Neurite and soma proteomes of human iPSC-derived glutamatergic neurons with wild-type or exon 3-deleted ZNF804A (1 to 243 of 1216)

ZNF804A is a zinc-finger gene robustly linked to schizophrenia risk, and it has been proposed to act in gene regulation and local protein translation. Glutamatergic forebrain neurons were induced from a male human iPSC line by inducible NGN2 expression, using isogenic CRISPR-Cas9 clones carrying no edit, a heterozygous or a homozygous deletion of ZNF804A exon 3, which disrupts the protein. Neurons were grown on porous membranes with a laminin-coated underside, so that neurites grew through the pores. At day 7, cell bodies were collected from the upper surface and neurites from the underside for separate analysis.

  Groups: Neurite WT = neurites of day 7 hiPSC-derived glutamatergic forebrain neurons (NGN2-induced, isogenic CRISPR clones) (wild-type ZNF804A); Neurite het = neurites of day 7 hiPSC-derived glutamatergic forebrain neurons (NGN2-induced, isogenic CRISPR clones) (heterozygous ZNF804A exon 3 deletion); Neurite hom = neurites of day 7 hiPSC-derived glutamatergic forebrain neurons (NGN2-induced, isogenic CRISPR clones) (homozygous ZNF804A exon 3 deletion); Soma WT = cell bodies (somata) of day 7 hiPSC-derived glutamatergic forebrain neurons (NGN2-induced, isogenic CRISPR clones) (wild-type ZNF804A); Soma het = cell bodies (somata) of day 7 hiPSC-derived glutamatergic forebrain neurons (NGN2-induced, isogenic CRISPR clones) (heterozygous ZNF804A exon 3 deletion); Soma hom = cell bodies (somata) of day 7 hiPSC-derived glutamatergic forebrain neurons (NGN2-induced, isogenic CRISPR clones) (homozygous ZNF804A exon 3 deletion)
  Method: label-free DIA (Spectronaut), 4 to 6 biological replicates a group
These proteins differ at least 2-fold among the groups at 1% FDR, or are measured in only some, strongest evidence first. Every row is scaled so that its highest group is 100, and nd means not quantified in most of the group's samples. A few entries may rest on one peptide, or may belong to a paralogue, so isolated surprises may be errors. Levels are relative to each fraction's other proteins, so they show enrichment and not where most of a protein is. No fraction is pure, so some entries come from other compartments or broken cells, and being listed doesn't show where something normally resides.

Gene	Name	Neurite WT	Neurite het	Neurite hom	Soma WT	Soma het	Soma hom
ACOT7L	Putative cytosolic acyl coenzyme A thioester hydrolase-like	92	100	94	2	29	26
HP1BP3	Heterochromatin protein 1-binding protein 3	17	21	16	100	92	87
POLR3D	DNA-directed RNA polymerase III subunit RPC4	59	100	76	3	46	28
NOP56	Nucleolar protein 56	19	27	24	99	100	97
NUP210	Nuclear pore membrane glycoprotein 210	16	20	17	92	100	78
H1-5	Histone H1.5	19	23	16	100	68	67
PODXL	Podocalyxin	16	19	16	100	49	78
DDX21	Nucleolar RNA helicase 2	23	29	25	100	77	73
H3-7	Histone H3-7	29	18	26	100	90	100
INTS5	Integrator complex subunit 5	16	24	19	100	87	93
GLE1	mRNA export factor GLE1	20	27	18	100	69	86
ZNF512	Zinc finger protein 512	15	15	12	100	90	79
RBM39	RNA-binding protein 39	25	26	29	97	68	100
BRD3	Bromodomain-containing protein 3	30	22	30	100	80	99
RBM15	RNA-binding protein 15	31	35	35	100	80	89
SCAF1	Splicing factor, arginine/serine-rich 19	11	11	8	100	48	46
TUBB3	Tubulin beta-3 chain	83	100	86	35	44	40
LIMA1	LIM domain and actin-binding protein 1	77	100	100	25	36	39
DDX23	Probable ATP-dependent RNA helicase DDX23	33	36	33	100	99	90
TOX4	TOX high mobility group box family member 4	26	33	29	100	95	69
RBM17	Splicing factor 45	30	30	31	100	74	96
TOP2B	DNA topoisomerase 2-beta	28	25	22	99	100	87
ZCCHC17	Zinc finger CCHC domain-containing protein 17	22	29	26	79	100	79
CCAR1	Cell division cycle and apoptosis regulator protein 1	35	34	32	100	81	86
CALD1	Caldesmon	93	100	83	31	24	30
CDC5L	Cell division cycle 5-like protein	36	38	34	100	93	100
GNL3	Guanine nucleotide-binding protein-like 3	33	31	34	100	83	85
STRBP	Spermatid perinuclear RNA-binding protein	32	29	32	100	78	84
H1-4/H1-3/H1-2	Histone H1.4	25	29	19	100	75	86
DDX5	Probable ATP-dependent RNA helicase DDX5	36	34	38	100	78	88
DDX41	Probable ATP-dependent RNA helicase DDX41	24	31	33	100	75	77
CCDC183	Coiled-coil domain-containing protein 183	16	24	28	100	32	90
TMPO	Lamina-associated polypeptide 2, isoforms beta/gamma	31	30	29	100	93	94
SMARCA5	SWI/SNF-related matrix-associated actin-dependent regulator of chromatin subfamily A member 5	34	31	29	97	100	94
RBM26	RNA-binding protein 26	39	32	35	100	97	96
COMMD3-BMI1	COMMD3-BMI1 readthrough	22	39	26	100	93	79
INO80	Chromatin-remodeling ATPase INO80	34	12	21	69	80	100
KDM5A	Lysine-specific demethylase 5A	29	36	32	100	83	91
CFL2	Cofilin-2	87	100	86	21	41	35
GATAD2A	Transcriptional repressor p66-alpha	35	33	38	100	96	99
HNRNPUL2	Heterogeneous nuclear ribonucleoprotein U-like protein 2	32	35	35	100	85	80
RAB35	Ras-related protein Rab-35	94	100	99	8	30	52
MACROH2A1	Core histone macro-H2A.1	38	31	31	99	96	100
RPS21	Small ribosomal subunit protein eS21	37	20	69	67	10	100
ZC3H11A	Zinc finger CCCH domain-containing protein 11A	24	32	20	100	81	71
ILF2	Interleukin enhancer-binding factor 2	37	38	43	100	89	87
EDIL3	EGF-like repeat and discoidin I-like domain-containing protein 3	88	100	88	31	30	31
TOP1	DNA topoisomerase 1	25	33	23	100	90	98
RBM6	RNA-binding protein 6	31	38	34	100	91	85
SART1	U4/U6.U5 tri-snRNP-associated protein 1	36	34	34	100	94	91
RBM12B	RNA-binding protein 12B	32	34	33	100	84	92
SUPT16H	FACT complex subunit SPT16	39	36	37	93	100	87
ADAR	Double-stranded RNA-specific adenosine deaminase	32	32	29	100	92	92
SRSF11	Serine/arginine-rich splicing factor 11	32	38	32	100	90	87
PRCC	Proline-rich protein PRCC	25	20	23	74	96	100
LMNB1	Lamin-B1	37	41	41	100	92	93
EMG1	Ribosomal RNA small subunit methyltransferase NEP1	22	23	23	100	75	72
DDX39B	Spliceosome RNA helicase DDX39B	41	37	46	94	90	100
RBM25	RNA-binding protein 25	38	35	37	100	92	88
API5	Apoptosis inhibitor 5	35	35	39	100	88	92
IWS1	Protein IWS1 homolog	23	30	30	100	63	80
SDAD1	Protein SDA1 homolog	9	20	15	nd	83	100
HNRNPU	Heterogeneous nuclear ribonucleoprotein U	40	39	38	100	98	88
SRRT	Serrate RNA effector molecule homolog	39	42	42	100	98	92
PAF1	RNA polymerase II-associated factor 1 homolog	38	33	37	100	77	80
RBMXL1	RNA binding motif protein, X-linked-like-1	22	24	37	100	80	68
RALY	RNA-binding protein Raly	33	35	36	98	83	100
ACTB/ACTG1	Actin, cytoplasmic 1	81	100	89	37	45	41
DHX9	ATP-dependent RNA helicase A	39	42	41	100	99	91
ACIN1	Apoptotic chromatin condensation inducer in the nucleus	35	35	37	100	91	83
HIC2	Hypermethylated in cancer 2 protein	29	30	30	88	96	100
MAP1S	Microtubule-associated protein 1S	82	100	71	32	35	38
ZC3H14	Zinc finger CCCH domain-containing protein 14	29	26	32	100	71	66
PRKDC	DNA-dependent protein kinase catalytic subunit	39	33	35	99	100	90
ADNP	Activity-dependent neuroprotector homeobox protein	37	30	32	100	97	78
PDCD11	Protein RRP5 homolog	16	14	11	100	61	59
SRSF9	Serine/arginine-rich splicing factor 9	45	35	37	96	87	100
GDI2	Rab GDP dissociation inhibitor beta	86	100	90	41	48	39
BRD4	Bromodomain-containing protein 4	33	28	29	100	91	72
EBNA1BP2	Probable rRNA-processing protein EBP2	29	25	27	78	94	100
HEATR1	HEAT repeat-containing protein 1	29	35	31	100	83	80
KHDRBS3	KH domain-containing, RNA-binding, signal transduction-associated protein 3	29	26	28	100	64	81
ZNF326	DBIRD complex subunit ZNF326	33	41	39	100	81	87
ELAVL1	ELAV-like protein 1	35	39	39	100	73	86
CPSF6	Cleavage and polyadenylation specificity factor subunit 6	40	29	38	95	91	100
HOMER3	Homer protein homolog 3	80	92	100	28	58	43
NAT10	RNA cytidine acetyltransferase	29	23	31	100	74	76
SYT5	Synaptotagmin-5	100	77	72	nd	7	20
TPPP	Tubulin polymerization-promoting protein	100	97	95	38	47	41
SMYD5	Protein-lysine N-trimethyltransferase SMYD5	91	93	100	nd	30	15
EMSY	BRCA2-interacting transcriptional repressor EMSY	17	12	19	100	39	45
PRPF40A	Pre-mRNA-processing factor 40 homolog A	33	31	34	100	88	84
H2BC12/H2BC12L/H2BC5/…	Histone H2B type 1-K	37	24	41	91	71	100
CHAMP1	Chromosome alignment-maintaining phosphoprotein 1	34	32	34	100	96	77
PTPRD	Receptor-type tyrosine-protein phosphatase delta	100	97	95	22	39	49
NUP205	Nuclear pore complex protein Nup205	38	34	37	98	100	92
EBF3	Transcription factor COE3	37	40	38	100	88	94
TPM1	Tropomyosin alpha-1 chain	81	100	82	39	37	37
PELP1	Proline-, glutamic acid- and leucine-rich protein 1	31	31	29	87	100	79
MAP6	Microtubule-associated protein 6	95	100	89	29	40	38
RAD50	DNA repair protein RAD50	35	38	39	95	100	92
CDK1	Cyclin-dependent kinase 1	19	33	26	100	87	83
BCLAF1	Bcl-2-associated transcription factor 1	39	32	40	94	100	87
HNRNPC	Heterogeneous nuclear ribonucleoproteins C1/C2	37	41	42	100	84	95
DPYSL4	Dihydropyrimidinase-related protein 4	83	100	88	39	48	38
CHERP	Calcium homeostasis endoplasmic reticulum protein	42	35	38	100	99	91
RBM5	RNA-binding protein 5	35	35	34	100	81	100
MBD3	Methyl-CpG-binding domain protein 3	33	24	40	64	76	100
CFAP20	Cilia- and flagella-associated protein 20	24	23	34	100	94	94
HCFC1	Host cell factor 1	37	36	37	100	84	76
SFPQ	Splicing factor, proline- and glutamine-rich	41	41	40	100	94	86
PPP1R9B	Neurabin-2	85	100	83	30	42	37
SF3B1	Splicing factor 3B subunit 1	37	35	38	97	100	86
SMARCC1	SWI/SNF complex subunit SMARCC1	43	36	43	97	100	91
NUMA1	Nuclear mitotic apparatus protein 1	32	31	29	92	100	79
CFL1	Cofilin-1	87	100	94	33	44	42
PRPF4	U4/U6 small nuclear ribonucleoprotein Prp4	32	38	40	100	86	96
GTF3C4	General transcription factor 3C polypeptide 4	35	35	39	100	94	81
NCBP1	Nuclear cap-binding protein subunit 1	46	37	49	97	100	97
DDX18	ATP-dependent RNA helicase DDX18	23	26	29	89	78	100
MAP1LC3A	Microtubule-associated protein 1 light chain 3 alpha	100	41	42	6	37	59
EFHD2	EF-hand domain-containing protein D2	100	94	98	33	27	22
KIAA0513	Uncharacterized protein KIAA0513	86	96	100	30	44	35
ARID1A	AT-rich interactive domain-containing protein 1A	36	32	38	82	100	88
H4C1	Histone H4	25	28	26	95	61	100
POGZ	Pogo transposable element with ZNF domain	36	34	37	100	98	95
SRSF6	Serine/arginine-rich splicing factor 6	37	36	37	100	75	87
IK	Protein Red	35	33	40	100	88	90
MATR3	Matrin-3	42	41	41	100	99	89
SRSF3	Serine/arginine-rich splicing factor 3	32	31	31	100	67	97
SNRNP70	U1 small nuclear ribonucleoprotein 70 kDa	38	39	39	100	88	87
SYNE1	Nesprin-1	34	33	33	100	67	80
RCOR2	REST corepressor 2	41	32	43	86	100	91
SRSF1	Serine/arginine-rich splicing factor 1	33	33	34	100	69	88
EBF1	Transcription factor COE1	24	31	26	84	100	73
NUP50	Nuclear pore complex protein Nup50	39	41	44	100	93	97
CREB1	Cyclic AMP-responsive element-binding protein 1	32	27	31	100	93	89
FAM89B	Leucine repeat adapter protein 25	100	98	90	nd	68	29
MED1	Mediator of RNA polymerase II transcription subunit 1	23	32	31	100	89	68
EFTUD2	116 kDa U5 small nuclear ribonucleoprotein component	44	49	44	100	97	87
LMNB2	Lamin-B2	33	36	36	96	81	100
SYMPK	Symplekin	32	25	33	100	82	91
SF3B3	Splicing factor 3B subunit 3	46	43	47	99	100	90
CRNKL1	Crooked neck-like protein 1	30	38	36	100	93	98
NCLN	BOS complex subunit NCLN	47	34	43	96	97	100
SSBP3	Single-stranded DNA-binding protein 3	38	40	42	100	90	85
PRPF8	Pre-mRNA-processing-splicing factor 8	38	35	36	86	100	95
ELAVL3	ELAV-like protein 3	46	38	46	100	82	96
BAZ1B	Tyrosine-protein kinase BAZ1B	14	23	23	100	66	82
GPI	Glucose-6-phosphate isomerase	94	100	98	39	51	54
LDB1	LIM domain-binding protein 1	34	42	43	100	64	78
USP39	Ubiquitin carboxyl-terminal hydrolase 39	25	37	37	100	95	97
SMARCE1	SWI/SNF-related matrix-associated actin-dependent regulator of chromatin subfamily E member 1	44	43	45	100	94	98
PTPRF	Receptor-type tyrosine-protein phosphatase F	74	100	87	35	48	31
GTF2I	General transcription factor II-I	42	42	40	98	100	87
CDC73	Parafibromin	38	34	44	100	78	77
MRTO4	mRNA turnover protein 4 homolog	34	40	43	100	84	95
MCM3AP	Germinal-center associated nuclear protein	30	29	22	100	56	56
CMAS	N-acylneuraminate cytidylyltransferase	34	35	34	97	75	100
H1-10	Histone H1.10	26	21	24	76	92	100
NOP58	Nucleolar protein 58	33	31	35	87	95	100
SYT1	Synaptotagmin-1	100	89	82	28	39	33
RCC1	Regulator of chromosome condensation	35	35	35	100	77	92
SNW1	SNW domain-containing protein 1	39	34	41	100	82	81
ACTN4	Alpha-actinin-4	82	100	87	39	48	43
HDAC2	Histone deacetylase 2	40	39	41	78	100	83
PAFAH1B1	Platelet-activating factor acetylhydrolase IB subunit beta	75	100	91	41	50	44
ZNF579	Zinc finger protein 579	36	31	33	100	82	75
INTS1	Integrator complex subunit 1	29	31	25	81	89	100
ZMYND8	MYND-type zinc finger-containing chromatin reader ZMYND8	39	34	32	100	87	73
DSTN	Destrin	100	81	98	34	27	39
DDX17	Probable ATP-dependent RNA helicase DDX17	34	40	38	100	73	90
SMARCA4	SWI/SNF-related matrix-associated actin-dependent regulator of chromatin subfamily A member 4	45	47	37	97	100	97
TPM3	Tropomyosin alpha-3 chain	91	100	88	39	40	43
H2AZ1/H2AZ2	Histone H2A.Z	31	40	32	89	61	100
SON	Protein SON	35	32	35	100	87	69
RNMT	mRNA cap guanine-N(7) methyltransferase	43	44	43	94	95	100
FUBP3	Far upstream element-binding protein 3	39	40	45	89	100	92
CINP	Cyclin-dependent kinase 2-interacting protein	9	13	15	100	32	nd
TCERG1	Transcription elongation regulator 1	40	41	39	100	98	81
DDX42	ATP-dependent RNA helicase DDX42	41	38	42	100	96	89
ARL6IP4	ADP-ribosylation factor-like protein 6-interacting protein 4	9	10	13	100	29	45
TPR	Nucleoprotein TPR	39	34	37	91	100	89
RBM14	RNA-binding protein 14	35	37	35	100	75	89
NCOA5	Nuclear receptor coactivator 5	41	37	43	100	87	100
NHP2	H/ACA ribonucleoprotein complex subunit 2	22	25	26	83	71	100
DDX46	Probable ATP-dependent RNA helicase DDX46	39	35	37	89	100	90
MFAP1	Microfibrillar-associated protein 1	33	31	36	93	93	100
FIP1L1	Pre-mRNA 3'-end-processing factor FIP1	36	41	37	98	86	100
HEBP2	Heme-binding protein 2	84	100	86	31	54	24
BCAP31	B-cell receptor-associated protein 31	14	24	15	100	24	7
SF3B2	Splicing factor 3B subunit 2	41	38	38	87	100	83
HNRNPUL1	Heterogeneous nuclear ribonucleoprotein U-like protein 1	42	40	37	90	100	90
CEP41	Centrosomal protein of 41 kDa	82	90	100	35	40	24
SAFB	Scaffold attachment factor B1	39	35	39	100	96	88
UBA5	Ubiquitin-like modifier-activating enzyme 5	94	80	100	7	37	35
SUGP2	SURP and G-patch domain-containing protein 2	42	42	37	100	99	98
CPSF2	Cleavage and polyadenylation specificity factor subunit 2	41	43	43	100	94	96
WDR1	WD repeat-containing protein 1	84	100	93	42	48	42
SNX30	Sorting nexin-30	80	97	100	35	44	49
SMARCB1	SWI/SNF-related matrix-associated actin-dependent regulator of chromatin subfamily B member 1	38	35	42	100	83	99
TUBB2A	Tubulin beta-2A chain	75	100	86	39	45	38
ENO2	Gamma-enolase	100	56	82	23	28	27
HNRNPDL	Heterogeneous nuclear ribonucleoprotein D-like	40	39	39	100	76	86
ACTN1	Alpha-actinin-1	82	100	78	37	42	37
SEPTIN2	Septin-2	88	91	100	37	50	49
NCBP3	Nuclear cap-binding protein subunit 3	40	38	38	79	100	80
SPIN1	Spindlin-1	37	34	34	100	73	82
WTAP	Pre-mRNA-splicing regulator WTAP	41	35	37	100	93	96
RANBP2	E3 SUMO-protein ligase RanBP2	40	36	34	95	100	81
SNRPA1	U2 small nuclear ribonucleoprotein A'	39	38	42	100	80	100
AFAP1	Actin filament-associated protein 1	95	100	92	19	23	21
PUF60	Poly(U)-binding-splicing factor PUF60	47	53	52	98	97	100
TPM2	Tropomyosin beta chain	85	100	91	38	42	41
SRSF12	Serine/arginine-rich splicing factor 12	30	19	34	100	65	79
MYCBP2	E3 ubiquitin-protein ligase MYCBP2	100	86	89	29	37	36
ENO1	Alpha-enolase	87	100	94	44	57	48
PRPF31	U4/U6 small nuclear ribonucleoprotein Prp31	41	33	43	91	73	100
H2BC20P/H2BC19P	Putative histone H2B type 2-C	44	26	43	95	77	100
TRIM24	Transcription intermediary factor 1-alpha	39	38	34	100	97	76
NOC2L	Nucleolar complex protein 2 homolog	35	32	37	97	91	100
CELF3	CUGBP Elav-like family member 3	46	38	41	100	86	84
KHSRP	Far upstream element-binding protein 2	46	42	41	96	100	93
EIF4A3	Eukaryotic initiation factor 4A-III	41	44	42	93	81	100
CSTF3	Cleavage stimulation factor subunit 3	39	39	43	96	100	98
ZP1	Zona pellucida sperm-binding protein 1	73	100	89	37	46	27
ISL1	Insulin gene enhancer protein ISL-1	39	28	37	97	57	100
LCMT1	Leucine carboxyl methyltransferase 1	91	100	94	46	37	54
MARK3	Non-specific serine/threonine protein kinase	100	94	97	43	42	45
ARID3B	AT-rich interactive domain-containing protein 3B	40	41	43	88	74	100
NBN	Nibrin	38	40	41	96	100	86
NUP93	Nuclear pore complex protein Nup93	45	47	46	100	85	92
CPSF7	Cleavage and polyadenylation specificity factor subunit 7	43	50	42	100	90	93
ZNF207	BUB3-interacting and GLEBS motif-containing protein ZNF207	44	45	40	100	97	86
NUP107	Nuclear pore complex protein Nup107	42	44	46	94	100	92
MYEF2	Myelin expression factor 2	38	38	37	85	82	100
CBX3	Chromobox protein homolog 3	38	33	37	100	71	100
RBM4	RNA-binding protein 4	41	44	44	100	82	90
ACTR10	Actin-related protein 10	92	100	91	22	60	54
CDK11B	Cyclin-dependent kinase 11B	40	35	41	100	92	89
CCAR2	Cell cycle and apoptosis regulator protein 2	44	42	48	91	100	93
WDR18	WD repeat-containing protein 18	35	40	38	100	79	86
RHOA	Transforming protein RhoA	93	100	96	nd	15	nd

Compartment dominates the pattern: nuclear and nucleolar proteins such as linker histones, NOP56, DDX21, GNL3 and splicing factors are highest in the soma fractions, whereas neuronal tubulin TUBB3, CALD1, LIMA1 and TPD52 are highest in the neurite fractions. Differences between genotypes within a compartment are much smaller. Each genotype comes from two independently edited clones, and the replicates are repeated differentiations of these clones rather than independent individuals, so some genotype differences may reflect clonal variation. The neurite fraction was lysed directly from the excised membrane. Nuclear proteins such as histones, NOP56 and DDX21 still reach roughly a fifth to a third of their soma levels in it, indicating some carry-over of cell-body material. Equal amounts of protein were analysed per sample, so levels are relative to each fraction's total protein rather than absolute amounts.